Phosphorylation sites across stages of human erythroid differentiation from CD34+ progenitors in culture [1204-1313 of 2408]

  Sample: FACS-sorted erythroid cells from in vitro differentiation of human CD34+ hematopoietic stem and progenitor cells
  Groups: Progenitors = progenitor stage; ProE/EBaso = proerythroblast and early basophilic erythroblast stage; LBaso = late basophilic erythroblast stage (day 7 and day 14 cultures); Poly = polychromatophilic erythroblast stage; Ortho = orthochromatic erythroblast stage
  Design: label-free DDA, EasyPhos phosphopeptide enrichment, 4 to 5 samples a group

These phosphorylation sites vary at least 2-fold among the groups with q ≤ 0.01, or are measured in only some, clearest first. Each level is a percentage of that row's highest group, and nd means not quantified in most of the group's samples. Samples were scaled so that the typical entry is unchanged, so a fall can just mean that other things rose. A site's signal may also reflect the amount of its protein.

symbol,residue,accession,name,Progenitors,ProE/EBaso,LBaso,Poly,Ortho
PABIR2,S119,Q7Z309,PABIR family member 2,32,52,69,100,93
SLFN13,S170,Q68D06,Schlafen family member 13,93,100,89,50,28
HYLS1,S179,Q96M11,Centriolar and ciliogenesis-associated protein HYLS1,26,nd,33,45,100
PKP4,S327,Q99569,Plakophilin-4,20,41,49,90,100
XRCC1,T257,P18887,DNA repair protein XRCC1,23,47,68,100,nd
HJURP,S473,Q8NCD3,Holliday junction recognition protein,31,52,74,100,30
BRCA1,S1342,P38398,Breast cancer type 1 susceptibility protein,93,96,100,98,31
LIG3,S242,P49916,DNA ligase 3,100,98,84,64,32
ANAPC1,S555,Q9H1A4,Anaphase-promoting complex subunit 1,30,57,100,96,nd
PTMS,S5,P20962,Parathymosin,27,nd,20,31,100
ITGA4,S1011,P13612,Integrin alpha-4,25,100,98,70,76
ECT2,T359,Q9H8V3,Protein ECT2,23,nd,59,100,46
EHBP1L1,S173,Q8N3D4,EH domain-binding protein 1-like protein 1,25,37,60,93,100
RGCC,S75,Q9H4X1,Regulator of cell cycle RGCC,nd,21,24,61,100
MED1,T1215,Q15648,Mediator of RNA polymerase II transcription subunit 1,58,87,86,100,26
LIN54,S276,Q6MZP7,Protein lin-54 homolog,24,43,77,100,40
TOP2B,S1550,Q02880,DNA topoisomerase 2-beta,100,51,37,31,21
CENPT,S47,Q96BT3,Centromere protein T,29,38,57,100,27
MDC1,S1775,Q14676,Mediator of DNA damage checkpoint protein 1,45,30,29,54,100
MAST3,S921,O60307,Microtubule-associated serine/threonine-protein kinase 3,nd,nd,nd,18,100
JAZF1,T117,Q86VZ6,Juxtaposed with another zinc finger protein 1,17,41,47,90,100
PPIL1,S149,Q9Y3C6,Peptidyl-prolyl cis-trans isomerase-like 1,17,15,24,24,100
GLCCI1,S107,Q86VQ1,Glucocorticoid-induced transcript 1 protein,100,67,23,nd,nd
TBC1D4,S597,O60343,TBC1 domain family member 4,100,21,nd,nd,nd
ATAT1,S272,Q5SQI0,Alpha-tubulin N-acetyltransferase 1,80,100,70,67,25
MAP4,T571,P27816,Microtubule-associated protein 4,72,85,100,84,22
MED1,S1207,Q15648,Mediator of RNA polymerase II transcription subunit 1,59,100,100,96,27
RIF1,S2196,Q5UIP0,Telomere-associated protein RIF1,27,51,90,100,nd
PHF6,S138,Q8IWS0,PHD finger protein 6,100,73,64,54,35
USP9X,S1600,Q93008,Ubiquitin carboxyl-terminal hydrolase 9X,29,25,36,44,100
SPTA1,S1976,P02549,"Spectrin alpha chain, erythrocytic 1",nd,31,29,38,100
PABIR2,S115,Q7Z309,PABIR family member 2,36,56,68,100,96
TET2,S99,Q6N021,Methylcytosine dioxygenase TET2,100,44,28,nd,nd
SLC35B2,S427,Q8TB61,Adenosine 3'-phospho 5'-phosphosulfate transporter 1,100,91,96,44,33
LARP4,S643,Q71RC2,La-related protein 4,24,41,38,54,100
POGZ,S1364,Q7Z3K3,Pogo transposable element with ZNF domain,100,52,65,15,24
PPM1D,S85,O15297,Protein phosphatase 1D,nd,21,41,65,100
GIT2,S415,Q14161,ARF GTPase-activating protein GIT2,100,nd,24,19,nd
ATF2,T71,P15336,Cyclic AMP-dependent transcription factor ATF-2,100,50,40,42,38
VAMP8,T54,Q9BV40,Vesicle-associated membrane protein 8,100,83,38,29,23
EEF2,T54,P13639,Elongation factor 2,100,53,40,20,nd
ZNHIT6,S25,Q9NWK9,Box C/D snoRNA protein 1,100,78,60,25,nd
CENPC,S610,Q03188,Centromere protein C,18,40,40,100,nd
USP32,S1363,Q8NFA0,Ubiquitin carboxyl-terminal hydrolase 32,23,37,39,71,100
EPB41L2,S39,O43491,Band 4.1-like protein 2,100,58,40,27,37
ABL2,S631,P42684,Tyrosine-protein kinase ABL2,100,60,47,32,nd
GEMIN5,S778,Q8TEQ6,Gem-associated protein 5,100,84,60,41,36
NR2C2,S219,P49116,Nuclear receptor subfamily 2 group C member 2,18,16,31,40,100
INCENP,S263,Q9NQS7,Inner centromere protein,33,40,64,100,43
KIAA0930,S304,Q6ICG6,Uncharacterized protein KIAA0930,36,38,46,54,100
ZFC3H1,S655,O60293,Zinc finger C3H1 domain-containing protein,94,100,70,42,19
CLIP1,S200 and/or S204,P30622,CAP-Gly domain-containing linker protein 1,100,72,46,16,27
BOD1L1,T660,Q8NFC6,Biorientation of chromosomes in cell division protein 1-like 1,31,29,43,57,100
H1-4,S2,P10412,Histone H1.4,26,29,59,100,28
BIN2,S440,Q9UBW5,Bridging integrator 2,100,9,16,13,nd
PGRMC2,S90,O15173,Membrane-associated progesterone receptor component 2,23,27,35,39,100
MAP1A,S2022,P78559,Microtubule-associated protein 1A,100,21,19,nd,22
ECT2,T373,Q9H8V3,Protein ECT2,nd,nd,nd,100,23
CDC27,S364,P30260,Cell division cycle protein 27 homolog,nd,16,40,57,100
CENPF,S276,P49454,Centromere protein F,20,nd,72,100,33
MKI67,T1315,P46013,Proliferation marker protein Ki-67,23,31,42,100,nd
CENPN,S282,Q96H22,Centromere protein N,31,50,80,100,79
PRKAR1A,S77,P10644,cAMP-dependent protein kinase type I-alpha regulatory subunit,97,23,nd,39,100
CHD3,S1601,Q12873,Chromodomain-helicase-DNA-binding protein 3,100,76,62,47,31
USP36,S582,Q9P275,Ubiquitin carboxyl-terminal hydrolase 36,100,79,57,28,nd
DDX20,S677,Q9UHI6,Probable ATP-dependent RNA helicase DDX20,100,93,79,60,21
ANK1,T961,P16157,Ankyrin-1,nd,nd,nd,24,100
ADD1/ADD2/ADD3,T724,P35611,Alpha-adducin,nd,21,50,80,100
USP24,S2604,Q9UPU5,Ubiquitin carboxyl-terminal hydrolase 24,35,40,39,45,100
ABL2,S817,P42684,Tyrosine-protein kinase ABL2,100,20,23,nd,nd
LMTK2,S886,Q8IWU2,Serine/threonine-protein kinase LMTK2,nd,24,35,60,100
SCML2,S590,Q9UQR0,Sex comb on midleg-like protein 2,35,34,50,57,100
ADGRG1,S687,Q9Y653,Adhesion G-protein coupled receptor G1,56,100,17,18,nd
NCK1,S85,P16333,SH2/SH3 adapter protein NCK1,100,60,45,26,20
STK10,S455,O94804,Serine/threonine-protein kinase 10,100,23,25,nd,97
SMARCA5,T113,O60264,SWI/SNF-related matrix-associated actin-dependent regulator of chromatin subfamily A member 5,66,100,97,92,25
FANCD2,S592,Q9BXW9,Fanconi anemia group D2 protein,25,25,35,69,100
C2CD2L,S411,O14523,Phospholipid transfer protein C2CD2L,31,25,28,44,100
PRKD2,S198,Q9BZL6,Serine/threonine-protein kinase D2,100,45,20,nd,29
LMNA,S628,P02545,Prelamin-A/C,17,26,26,100,98
CTDSPL2,S9,Q05D32,CTD small phosphatase-like protein 2,45,30,26,33,100
NRBP1,T431,Q9UHY1,Nuclear receptor-binding protein,26,38,39,54,100
BAD,S25,Q92934,Bcl2-associated agonist of cell death,24,37,44,63,100
PPP1R12A,S507,O14974,Protein phosphatase 1 regulatory subunit 12A,100,63,53,23,nd
DDX21,S89,Q9NR30,Nucleolar RNA helicase 2,100,100,73,49,34
GTSE1,S599,Q9NYZ3,G2 and S phase-expressed protein 1,30,48,74,100,23
KLF16,S52,Q9BXK1,Krueppel-like factor 16,64,96,100,53,20
GTF2F1,S433,P35269,General transcription factor IIF subunit 1,28,37,61,70,100
DEF6,S597,Q9H4E7,Differentially expressed in FDCP 6 homolog,100,47,28,nd,nd
MARF1,S1091,Q9Y4F3,Meiosis regulator and mRNA stability factor 1,29,27,27,34,100
KIF26A,S368,Q9ULI4,Kinesin-like protein KIF26A,nd,26,82,100,nd
PRRC2B,S388,Q5JSZ5,Protein PRRC2B,100,79,56,39,nd
VIPAS39,S121,Q9H9C1,Spermatogenesis-defective protein 39 homolog,100,33,23,23,31
ATG2B,S497,Q96BY7,Autophagy-related protein 2 homolog B,42,28,42,59,100
TCEAL3,S65,Q969E4,Transcription elongation factor A protein-like 3,100,63,43,23,nd
ZMYM2,S838,Q9UBW7,Zinc finger MYM-type protein 2,100,85,87,61,29
FCHO2,T453 and/or S468,Q0JRZ9,F-BAR domain only protein 2,28,20,nd,nd,100
SNAP23,S161,O00161,Synaptosomal-associated protein 23,100,18,nd,22,nd
ZNF318,S2243,Q5VUA4,Zinc finger protein 318,77,100,79,75,25
OSBPL11,T27,Q9BXB4,Oxysterol-binding protein-related protein 11,nd,nd,94,100,18
EIF4B,S445,P23588,Eukaryotic translation initiation factor 4B,100,77,57,37,43
EP300,S1038,Q09472,Histone acetyltransferase p300,35,31,39,48,100
NR2C2,S328,P49116,Nuclear receptor subfamily 2 group C member 2,27,18,nd,50,100
EPB41,S84,P11171,Protein 4.1,21,23,22,42,100
PIK3AP1,S642,Q6ZUJ8,Phosphoinositide 3-kinase adapter protein 1,100,37,32,26,58
TNIK,S678,Q9UKE5,TRAF2 and NCK-interacting protein kinase,100,38,27,25,32
SSR3,S105,Q9UNL2,Translocon-associated protein subunit gamma,100,43,36,23,31
ZNHIT3,S80,Q15649,Zinc finger HIT domain-containing protein 3,64,100,44,27,17
MKI67,S793,P46013,Proliferation marker protein Ki-67,26,38,43,78,100
CHD3,S1605,Q12873,Chromodomain-helicase-DNA-binding protein 3,100,74,62,49,33